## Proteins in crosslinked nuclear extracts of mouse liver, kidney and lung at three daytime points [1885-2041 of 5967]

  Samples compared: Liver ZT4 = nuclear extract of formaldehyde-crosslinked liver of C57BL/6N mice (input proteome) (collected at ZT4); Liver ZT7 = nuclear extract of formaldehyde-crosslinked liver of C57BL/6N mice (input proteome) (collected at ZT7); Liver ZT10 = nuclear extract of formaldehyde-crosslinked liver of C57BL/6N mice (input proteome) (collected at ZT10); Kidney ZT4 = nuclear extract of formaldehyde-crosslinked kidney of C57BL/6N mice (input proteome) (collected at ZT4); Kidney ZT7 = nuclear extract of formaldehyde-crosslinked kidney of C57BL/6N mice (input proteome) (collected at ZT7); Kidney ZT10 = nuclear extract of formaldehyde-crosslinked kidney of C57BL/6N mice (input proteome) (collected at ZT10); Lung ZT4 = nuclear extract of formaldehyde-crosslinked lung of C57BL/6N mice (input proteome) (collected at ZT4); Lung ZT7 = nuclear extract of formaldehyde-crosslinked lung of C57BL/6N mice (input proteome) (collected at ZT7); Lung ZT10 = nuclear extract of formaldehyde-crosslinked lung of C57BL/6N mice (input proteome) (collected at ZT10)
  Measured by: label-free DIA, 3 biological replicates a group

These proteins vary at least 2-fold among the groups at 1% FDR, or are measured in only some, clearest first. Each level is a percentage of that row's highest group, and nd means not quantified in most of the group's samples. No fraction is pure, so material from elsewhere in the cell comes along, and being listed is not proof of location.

| symbol | accession | protein name | Liver ZT4 | Liver ZT7 | Liver ZT10 | Kidney ZT4 | Kidney ZT7 | Kidney ZT10 | Lung ZT4 | Lung ZT7 | Lung ZT10 |
| --- | --- | --- | --- | --- | --- | --- | --- | --- | --- | --- | --- |
| Acacb | E9Q4Z2 | Acetyl-CoA carboxylase 2 | 45 | 55 | 100 | 6 | 5 | 12 | 7 | 5 | 22 |
| Mtcl2 | E1U8D0 | Microtubule cross-linking factor 2 | nd | nd | nd | nd | 11 | 16 | 78 | 53 | 100 |
| Rps14 | P62264 | Small ribosomal subunit protein uS11 | 100 | 92 | 92 | 43 | 49 | 32 | 28 | 28 | 30 |
| Arpin | Q9D0A3 | Arpin | 19 | 18 | 25 | 77 | 71 | 41 | 98 | 100 | 69 |
| Rap2a | Q80ZJ1 | Ras-related protein Rap-2a | 15 | nd | 24 | 19 | 12 | nd | 100 | 59 | 76 |
| Rpl31 | P62900 | Large ribosomal subunit protein eL31 | 94 | 100 | 62 | 56 | 35 | 30 | 18 | 19 | 17 |
| F10 | O88947 | Coagulation factor X | 53 | 31 | 56 | 27 | 12 | 19 | 58 | 100 | 45 |
| Limd2 | Q8BGB5 | LIM domain-containing protein 2 | 16 | 23 | 13 | 19 | 16 | 15 | 100 | 61 | 62 |
| Gna11 | P21278 | Guanine nucleotide-binding protein subunit alpha-11 | 17 | 24 | 22 | 21 | 21 | 56 | 75 | 100 | 93 |
| Ear2 | P97425 | Eosinophil cationic protein 2 | 24 | nd | nd | 10 | nd | nd | 58 | 100 | 56 |
| Bag2 | Q91YN9 | BAG family molecular chaperone regulator 2 | 54 | 11 | 23 | 100 | 68 | 28 | 33 | 32 | 28 |
| Tomm40 | Q9QYA2 | Mitochondrial import receptor subunit TOM40 homolog | 55 | 24 | 55 | 70 | 44 | 100 | 36 | 33 | 30 |
| Tbc1d2b | Q3U0J8 | TBC1 domain family member 2B | 37 | 43 | 42 | 13 | 19 | 31 | 85 | 59 | 100 |
| Lrch1 | P62046 | Leucine-rich repeat and calponin homology domain-containing protein 1 | 18 | 18 | 24 | 17 | 19 | 23 | 93 | 78 | 100 |
| Sh3bgrl | Q9JJU8 | Adapter Sh3bgrl | 23 | 19 | 21 | 35 | 21 | 16 | 75 | 100 | 66 |
| Gatd3 | Q9D172 | Glutamine amidotransferase-like class 1 domain-containing protein 3, mitochondrial | 66 | 45 | 74 | 100 | 95 | 93 | 27 | 27 | 22 |
| Mark2 | Q05512 | Serine/threonine-protein kinase MARK2 | 22 | 34 | 26 | 64 | 65 | 76 | 83 | 89 | 100 |
| Rhob | P62746 | Rho-related GTP-binding protein RhoB | 20 | 17 | 15 | 48 | 20 | 13 | 89 | 100 | 69 |
| Map1s | Q8C052 | Microtubule-associated protein 1S | 23 | 26 | 24 | 38 | 46 | 54 | 91 | 100 | 96 |
| Ctnna1 | P26231 | Catenin alpha-1 | 44 | 47 | 31 | 38 | 48 | 27 | 85 | 76 | 100 |
| Sco2 | Q8VCL2 | Protein SCO2 homolog, mitochondrial | 82 | 88 | 52 | 100 | 88 | 68 | 20 | 21 | 17 |
| Tmtc1 | Q3UV71 | Protein O-mannosyl-transferase TMTC1 | 29 | 31 | 100 | nd | nd | nd | 4 | 5 | 5 |
| Atp5f1a | Q03265 | ATP synthase F(1) complex subunit alpha, mitochondrial | 92 | 24 | 94 | 92 | 74 | 100 | 36 | 46 | 29 |
| Card19 | Q9D1I2 | Caspase recruitment domain-containing protein 19 | 22 | 21 | 17 | 100 | 61 | 88 | 46 | 47 | 47 |
| Abcc3 | B2RX12 | ATP-binding cassette sub-family C member 3 | 64 | 66 | 89 | 11 | nd | 100 | 67 | 72 | 65 |
| Ggps1 | Q9WTN0 | Geranylgeranyl pyrophosphate synthase | nd | nd | nd | 18 | 18 | 44 | 64 | 100 | 45 |
| Cd81 | P35762 | CD81 antigen | 17 | 18 | 23 | 41 | 48 | 32 | 85 | 100 | 90 |
| Ahcyl2 | Q68FL4 | Putative adenosylhomocysteinase 3 | 10 | 21 | 21 | 48 | 54 | 100 | 23 | 22 | 27 |
| Acp6 | Q8BP40 | Lysophosphatidic acid phosphatase type 6 | 33 | 21 | 37 | 100 | 86 | 63 | 26 | 34 | 22 |
| Synpo2 | Q91YE8 | Synaptopodin-2 | nd | nd | nd | 39 | 56 | 13 | 100 | 71 | 94 |
| Stk25 | Q9Z2W1 | Serine/threonine-protein kinase 25 | 29 | 30 | 27 | 46 | 41 | 54 | 96 | 100 | 98 |
| Arl6ip5 | Q8R5J9 | PRA1 family protein 3 | 16 | 29 | 18 | 19 | 20 | 24 | 54 | 81 | 100 |
| Ston1 | Q8CDJ8 | Stonin-1 | nd | 17 | nd | 13 | 23 | 33 | 93 | 88 | 100 |
| Mfge8 | P21956 | Lactadherin | nd | nd | nd | 100 | 43 | 21 | 94 | 91 | 79 |
| Rps27l | Q6ZWY3 | Small ribosomal subunit protein eS27-like | 61 | 100 | 92 | 16 | 25 | 29 | 13 | 11 | 15 |
| Abcf3 | Q8K268 | ATP-binding cassette sub-family F member 3 | 37 | 100 | 41 | 28 | 27 | 47 | 14 | 32 | 17 |
| Galm | Q8K157 | Galactose mutarotase | 52 | 37 | 87 | 38 | 26 | 100 | nd | 20 | nd |
| Col4a5 | F7CK55 | Isoform of Q63ZW6, Collagen, type IV, alpha 5 | nd | 15 | nd | 7 | 30 | 4 | 39 | 11 | 100 |
| Pcca | Q91ZA3 | Propionyl-CoA carboxylase alpha chain, mitochondrial | 54 | 35 | 78 | 56 | 63 | 100 | 18 | 19 | 15 |
| Cox7a2 | P48771 | Cytochrome c oxidase subunit 7A2, mitochondrial | 70 | 21 | 28 | 100 | 84 | 73 | 20 | 19 | 13 |
| Pnlip | Q6P8U6 | Pancreatic triacylglycerol lipase | nd | 5 | 100 | nd | 13 | 6 | nd | nd | nd |
| Bms1 | Q6PGF5 | BMS1 homolog, ribosome assembly protein (Yeast) | 100 | 77 | 75 | 26 | 48 | 21 | 63 | 84 | 99 |
| Ak1 | Q9R0Y5 | Adenylate kinase isoenzyme 1 | 1 | 12 | 24 | 54 | 60 | 32 | 100 | 45 | 35 |
| Cyp2d9 | P11714 | Cytochrome P450 2D9 | 58 | 100 | 64 | 7 | 12 | 5 | nd | 14 | nd |
| Enpp1 | P06802 | Ectonucleotide pyrophosphatase/phosphodiesterase family member 1 | 94 | 62 | 100 | 74 | 51 | 42 | 14 | nd | 16 |
| Dpt | Q9QZZ6 | Dermatopontin | nd | nd | nd | 29 | 17 | 7 | 63 | 62 | 100 |
| Ndufs8 | Q8K3J1 | NADH dehydrogenase [ubiquinone] iron-sulfur protein 8, mitochondrial | 46 | 10 | 40 | 100 | 61 | 45 | 26 | 31 | 20 |
| Ywhae | P62259 | 14-3-3 protein epsilon | 22 | 22 | 29 | 48 | 52 | 47 | 83 | 100 | 72 |
| Grb7 | Q03160 | Growth factor receptor-bound protein 7 | 70 | 93 | 100 | 43 | 47 | 54 | 16 | 17 | 21 |
| Pafah1b3 | Q61205 | Platelet-activating factor acetylhydrolase IB subunit alpha1 | 19 | 15 | 16 | 100 | 57 | 73 | 63 | 67 | 33 |
| Gpam | Q61586 | Glycerol-3-phosphate acyltransferase 1, mitochondrial | 60 | 60 | 100 | 7 | 8 | 27 | 7 | 10 | 7 |
| Asb6 | Q91ZU1 | Ankyrin repeat and SOCS box protein 6 | nd | nd | 100 | 10 | 14 | 28 | 11 | 7 | nd |
| Slc25a45 | Q8CFJ7 | Solute carrier family 25 member 45 | 35 | 78 | 49 | 30 | 33 | 100 | 27 | 11 | 15 |
| Hspe1 | Q64433 | 10 kDa heat shock protein, mitochondrial | 77 | 21 | 72 | 100 | 60 | 48 | 24 | 29 | 13 |
| Tgfbi | P82198 | Transforming growth factor-beta-induced protein ig-h3 | 40 | 30 | 21 | 80 | 54 | 25 | 77 | 60 | 100 |
| Srp54 | P14576 | Signal recognition particle subunit SRP54 | 76 | 100 | 82 | 38 | 38 | 26 | 26 | 27 | 27 |
| Trim21 | Q62191 | E3 ubiquitin-protein ligase TRIM21 | 75 | 100 | 87 | 24 | 32 | 23 | 62 | 59 | 66 |
| Wdr43 | Q6ZQL4 | WD repeat-containing protein 43 | 67 | 100 | 57 | 23 | 41 | 27 | 26 | 10 | 37 |
| Stxbp2 | Q64324 | Syntaxin-binding protein 2 | 21 | 29 | 30 | 34 | 37 | 69 | 81 | 92 | 100 |
| Gsk3b | Q9WV60 | Glycogen synthase kinase-3 beta | 17 | 34 | 31 | 30 | 37 | 54 | 79 | 79 | 100 |
| Faah | O08914 | Fatty-acid amide hydrolase 1 | 62 | 36 | 100 | 14 | 10 | 19 | 11 | 11 | 13 |
| Nova2 | A0A1W2P872 | RNA-binding protein Nova-2 | 20 | 19 | 13 | nd | 24 | 16 | 70 | 86 | 100 |
| Sae1 | Q9R1T2 | SUMO-activating enzyme subunit 1 | 15 | 13 | 31 | 52 | 45 | 42 | 78 | 100 | 63 |
| Pitpna | P53810 | Phosphatidylinositol transfer protein alpha isoform | 18 | 19 | 33 | 28 | 31 | 33 | 89 | 100 | 60 |
| Ccdc160 | Q3UYG1 | Coiled-coil domain-containing protein 160 | nd | nd | nd | 86 | 100 | 79 | 11 | nd | 12 |
| Syn2 | Q64332 | Synapsin-2 | nd | nd | 15 | 63 | 60 | 82 | 81 | 100 | 72 |
| A1bg | Q19LI2 | Alpha-1B-glycoprotein | 9 | 11 | 17 | 38 | nd | 17 | 12 | 100 | 44 |
| Kng1 | O08677 | Kininogen-1 | 17 | 20 | 23 | 62 | 38 | 18 | 95 | 100 | 51 |
| Ikzf3 | O08900 | Zinc finger protein Aiolos | 14 | 18 | nd | 9 | 14 | 14 | 100 | 58 | 80 |
| Usp6nl | Q80XC3 | USP6 N-terminal-like protein | 25 | 28 | 30 | 26 | 28 | 20 | 60 | 62 | 100 |
| Fermt2 | Q8CIB5 | Fermitin family homolog 2 | 12 | 21 | 22 | 15 | 23 | 31 | 86 | 81 | 100 |
| Rps9 | Q6ZWN5 | Small ribosomal subunit protein uS4 | 38 | 100 | 57 | 19 | 23 | 32 | 11 | 10 | 16 |
| Prxl2b | Q9DB60 | Prostamide/prostaglandin F synthase | 45 | 45 | 45 | 86 | 34 | 100 | 36 | 26 | 17 |
| Crat | P47934 | Carnitine O-acetyltransferase | 21 | 11 | 30 | 45 | 51 | 100 | 21 | 21 | 18 |
| Coro1b | Q9WUM3 | Coronin-1B | 35 | 43 | 39 | 23 | 23 | 43 | 70 | 100 | 72 |
| Itih3 | Q61704 | Inter-alpha-trypsin inhibitor heavy chain H3 | 28 | 31 | 32 | 40 | 17 | 19 | 87 | 100 | 45 |
| Timm8b | P62077 | Mitochondrial import inner membrane translocase subunit Tim8 B | 92 | 33 | 50 | 100 | 72 | 48 | 18 | 17 | 13 |
| Ak3 | Q9WTP7 | GTP:AMP phosphotransferase AK3, mitochondrial | 79 | 57 | 66 | 100 | 77 | 49 | 27 | 31 | 17 |
| Pfn2 | Q9JJV2 | Profilin-2 | nd | nd | nd | 100 | 53 | 62 | 32 | 27 | 19 |
| Tpd52 | Q62393 | Tumor protein D52 | 19 | 14 | 23 | 100 | 81 | 54 | 43 | 41 | 21 |
| Mix23 | Q8R3Q6 | Protein MIX23 | 100 | 53 | 88 | 74 | 65 | 41 | 20 | 26 | 16 |
| Sun2 | Q8BJS4 | SUN domain-containing protein 2 | 31 | 37 | 19 | 29 | 33 | 27 | 71 | 52 | 100 |
| Nexn | Q7TPW1 | Nexilin | nd | nd | nd | 37 | 32 | 14 | 97 | 100 | 99 |
| Fzd7 | Q61090 | Frizzled-7 | nd | 17 | nd | 16 | 20 | 15 | 100 | 95 | 83 |
| Rps13 | P62301 | Small ribosomal subunit protein uS15 | 76 | 100 | 85 | 35 | 31 | 35 | 24 | 25 | 28 |
| Slc27a1 | Q60714 | Long-chain fatty acid transport protein 1 | 11 | 9 | 21 | 35 | 38 | 100 | 32 | 29 | 34 |
| Sod1 | P08228 | Superoxide dismutase [Cu-Zn] | 100 | 60 | 82 | 73 | 75 | 31 | 16 | 20 | 13 |
| Nt5dc2 | A0A2I3BR81 | 5'-nucleotidase domain containing 2 | nd | nd | 9 | 17 | 22 | 29 | 82 | 80 | 100 |
| Pdcd10 | Q8VE70 | Programmed cell death protein 10 | 20 | 27 | 26 | 81 | 53 | 47 | 95 | 100 | 86 |
| Ankib1 | Q6ZPS6 | Ankyrin repeat and IBR domain-containing protein 1 | 21 | 22 | 24 | 71 | 100 | 80 | 53 | 41 | 44 |
| Mif | P34884 | Macrophage migration inhibitory factor | 55 | 41 | 50 | 100 | 66 | 75 | 25 | 24 | 13 |
| Wnk1 | P83741 | Serine/threonine-protein kinase WNK1 | 25 | 30 | 29 | 34 | 29 | 29 | 87 | 100 | 95 |
| Pcolce | Q61398 | Procollagen C-endopeptidase enhancer 1 | nd | 17 | nd | 28 | 21 | 19 | 68 | 97 | 100 |
| Rplp0 | P14869 | Large ribosomal subunit protein uL10 | 87 | 100 | 92 | 31 | 36 | 34 | 36 | 36 | 31 |
| Sec14l4 | Q8R0F9 | SEC14-like protein 4 | 49 | 36 | 100 | nd | nd | nd | 21 | 23 | 14 |
| Rin3 | P59729 | Ras and Rab interactor 3 | 41 | 32 | 48 | 18 | 18 | 33 | 100 | 89 | 95 |
| Anks1a | P59672 | Ankyrin repeat and SAM domain-containing protein 1A | 28 | 32 | 29 | 47 | 51 | 56 | 79 | 88 | 100 |
| Tefm | Q5SSK3 | Transcription elongation factor, mitochondrial | 56 | 85 | 100 | 55 | 56 | 96 | nd | 15 | nd |
| Tpp1 | O89023 | Tripeptidyl-peptidase 1 | 32 | 31 | 28 | 100 | 67 | 57 | 25 | 28 | 13 |
| Abcd3 | P55096 | ATP-binding cassette sub-family D member 3 | 66 | 73 | 100 | 28 | 56 | 83 | 12 | 12 | 12 |
| Dguok | Q9QX60 | Deoxyguanosine kinase, mitochondrial | 29 | 25 | 35 | 61 | 45 | 74 | 76 | 100 | 76 |
| Rftn1 | Q6A0D4 | Raftlin | nd | nd | nd | 16 | 23 | 26 | 100 | 96 | 73 |
| Axl | Q00993 | Tyrosine-protein kinase receptor UFO | 62 | 52 | 100 | nd | 16 | 32 | 19 | 15 | 17 |
| Slc22a2 | O70577 | Solute carrier family 22 member 2 | 14 | 13 | 23 | 43 | 76 | 100 | nd | nd | nd |
| Wtip | Q7TQJ8 | Wilms tumor protein 1-interacting protein | nd | nd | nd | 22 | 27 | 14 | 67 | 53 | 100 |
| Gng2 | P63213 | Guanine nucleotide-binding protein G(I)/G(S)/G(O) subunit gamma-2 | nd | nd | nd | 20 | 13 | nd | 95 | 100 | 83 |
| Acy1 | Q99JW2 | Aminoacylase-1 | 30 | 16 | 29 | 100 | 77 | 100 | nd | 32 | nd |
| Gmfb | Q9CQI3 | Glia maturation factor beta | 15 | 16 | 22 | 71 | 82 | 37 | 67 | 100 | 40 |
| Gimap8 | Q75N62 | GTPase IMAP family member 8 | 30 | 29 | 28 | 31 | 21 | 53 | 100 | 92 | 85 |
| Rpl36a | P83882 | Large ribosomal subunit protein eL42 | 40 | 100 | 62 | 24 | 23 | 46 | 14 | 12 | 14 |
| Mid2 | Q9QUS6 | Probable E3 ubiquitin-protein ligase MID2 | 28 | 17 | 29 | 32 | 33 | 39 | 84 | 71 | 100 |
| Tmcc2 | Q80W04 | Transmembrane and coiled-coil domains protein 2 | nd | 8 | 13 | nd | nd | nd | 88 | 91 | 100 |
| Fas | P25446 | Tumor necrosis factor receptor superfamily member 6 | 28 | 34 | nd | 18 | 10 | nd | 98 | 100 | 63 |
| Rab25 | Q9WTL2 | Ras-related protein Rab-25 | nd | nd | nd | 27 | 10 | 100 | 22 | 38 | 12 |
| Yipf6 | Q8BR70 | Protein YIPF6 | 13 | 27 | 23 | 33 | 32 | 42 | 79 | 100 | 65 |
| Pmpca | Q9DC61 | Mitochondrial-processing peptidase subunit alpha | 80 | 52 | 100 | 60 | 56 | 79 | 25 | 30 | 22 |
| Capza1 | P47753 | F-actin-capping protein subunit alpha-1 | 41 | 51 | 28 | 40 | 35 | 17 | 98 | 100 | 81 |
| Itgb5 | O70309 | Integrin beta-5 | 26 | 21 | 20 | 49 | 33 | 31 | 75 | 100 | 85 |
| Acad8 | Q9D7B6 | Isobutyryl-CoA dehydrogenase, mitochondrial | 38 | 27 | 84 | 44 | 52 | 100 | 14 | 15 | 11 |
| Lman1 | Q9D0F3 | Protein ERGIC-53 | 99 | 87 | 100 | 41 | 25 | 31 | 30 | 31 | 29 |
| Rrp7a | Q9D1C9 | Ribosomal RNA-processing protein 7 homolog A | 61 | 100 | 32 | 49 | 45 | 14 | 15 | 11 | 12 |
| Nsdhl | Q9R1J0 | Sterol-4-alpha-carboxylate 3-dehydrogenase, decarboxylating | 76 | 67 | 100 | 20 | 22 | 46 | 18 | 24 | 19 |
| Galnt2 | Q6PB93 | Polypeptide N-acetylgalactosaminyltransferase 2 | 27 | 15 | 26 | 44 | 37 | 59 | 76 | 100 | 71 |
| Lrch4 | Q921G6 | Leucine-rich repeat and calponin homology domain-containing protein 4 | 22 | 22 | 22 | 75 | 82 | 64 | 100 | 67 | 95 |
| Derpc | P0CG14 | Decreased expression in renal and prostate cancer protein | 100 | 54 | 44 | 42 | 28 | 16 | 68 | 68 | 72 |
| Qprt | Q91X91 | Nicotinate-nucleotide pyrophosphorylase [carboxylating] | 46 | 40 | 100 | 18 | 19 | 45 | nd | nd | nd |
| Uqcrb | Q9D855 | Cytochrome b-c1 complex subunit 7 | 54 | 13 | 42 | 100 | 69 | 62 | 22 | 23 | 14 |
| Vwa1 | Q8R2Z5 | von Willebrand factor A domain-containing protein 1 | nd | nd | nd | 67 | 100 | 11 | 28 | 19 | 27 |
| Abcc4 | E9Q236 | ATP-binding cassette sub-family C member 4 | 17 | 8 | 29 | 44 | 22 | 100 | 21 | 23 | 29 |
| Cep170 | Q6A065 | Centrosomal protein of 170 kDa | 29 | 30 | 22 | 34 | 28 | 21 | 79 | 75 | 100 |
| Inpp5f | Q8CDA1 | Phosphatidylinositide phosphatase SAC2 | 23 | 35 | 48 | 47 | 60 | 100 | 17 | 28 | 20 |
| Ddah1 | Q9CWS0 | N(G),N(G)-dimethylarginine dimethylaminohydrolase 1 | 35 | 22 | 34 | 96 | 100 | 50 | 29 | 37 | 21 |
| Rpl10 | Q6ZWV3 | Large ribosomal subunit protein uL16 | 62 | 100 | 99 | 37 | 35 | 50 | 20 | 17 | 22 |
| Grb14 | Q9JLM9 | Growth factor receptor-bound protein 14 | 64 | 100 | 83 | 29 | 21 | 36 | 39 | 39 | 34 |
| Pip5k1c | O70161 | Phosphatidylinositol 4-phosphate 5-kinase type-1 gamma | 24 | 19 | 27 | 41 | 39 | 50 | 90 | 100 | 97 |
| Ppm1h | Q3UYC0 | Protein phosphatase 1H | nd | 20 | nd | 67 | 53 | 100 | 24 | 22 | 20 |
| Pptc7 | Q6NVE9 | Protein phosphatase PTC7 homolog | 21 | 23 | 14 | 100 | 78 | 56 | 29 | 24 | 17 |
| Retnlg | Q8K426 | Resistin-like gamma | nd | nd | nd | 12 | nd | nd | 100 | 97 | 32 |
| Mtatp8 | P03930 | ATP synthase F(0) complex subunit 8 | 100 | 13 | 30 | 88 | 46 | 96 | 29 | 28 | 22 |
| Ndufs7 | Q9DC70 | NADH dehydrogenase [ubiquinone] iron-sulfur protein 7, mitochondrial | 22 | 12 | 48 | 40 | 35 | 100 | 19 | 20 | 15 |
| QNG1 | G3X8U3 | Queuosine 5'-phosphate N-glycosylase/hydrolase | 22 | 20 | 27 | 38 | 26 | 49 | 51 | 100 | 46 |
| Rab11fip2 | G3XA57 | Rab11 family-interacting protein 2 | nd | 20 | 24 | 100 | 69 | 67 | 76 | 60 | 76 |
| Col5a1 | O88207 | Collagen alpha-1(V) chain | nd | nd | nd | 16 | 16 | nd | 50 | 40 | 100 |
| Cmas | Q99KK2 | N-acylneuraminate cytidylyltransferase | 43 | 100 | 47 | 19 | 23 | 32 | 9 | 8 | 15 |
| Dlat | Q8BMF4 | Dihydrolipoyllysine-residue acetyltransferase component of pyruvate dehydrogenase complex, mitochondrial | 65 | 24 | 68 | 88 | 91 | 100 | 47 | 44 | 41 |
| Srprb | P47758 | Signal recognition particle receptor subunit beta | 90 | 100 | 70 | 28 | 24 | 32 | 36 | 43 | 39 |
| C2cd2 | E9Q3C1 | C2 domain-containing protein 2 | 76 | 100 | 96 | 13 | 15 | 26 | 25 | 21 | 28 |
| Rbbp6 | P97868 | E3 ubiquitin-protein ligase RBBP6 | 100 | 85 | 63 | 57 | 75 | 42 | 35 | 27 | 38 |
| Itga9 | B8JK39 | Integrin alpha-9 | 24 | 44 | 29 | 17 | 18 | 13 | 71 | 100 | 77 |
| Lpin2 | Q99PI5 | Phosphatidate phosphatase LPIN2 | 44 | 53 | 55 | nd | 15 | 19 | 92 | 100 | 95 |
| Sh3glb1 | Q9JK48 | Endophilin-B1 | 26 | 20 | 24 | 40 | 38 | 37 | 100 | 95 | 76 |
| Slc27a3 | O88561 | Long-chain fatty acid transport protein 3 | nd | nd | nd | 19 | 16 | 30 | 93 | 96 | 100 |
| Gpi | P06745 | Glucose-6-phosphate isomerase | 33 | 28 | 48 | 34 | 33 | 100 | 30 | 45 | 21 |
| Ctsl | P06797 | Procathepsin L | 35 | 27 | 25 | 100 | 64 | 27 | 17 | 17 | 12 |
| Upp2 | Q8CGR7 | Uridine phosphorylase 2 | 18 | 26 | 100 | nd | nd | nd | 7 | nd | 21 |
| Nqo1 | Q64669 | NAD(P)H dehydrogenase [quinone] 1 | 12 | 7 | 13 | 35 | 31 | 100 | 22 | 41 | 13 |
| Msi2 | Q920Q6 | RNA-binding protein Musashi homolog 2 | 20 | 21 | 17 | 100 | 78 | 55 | 30 | 29 | 31 |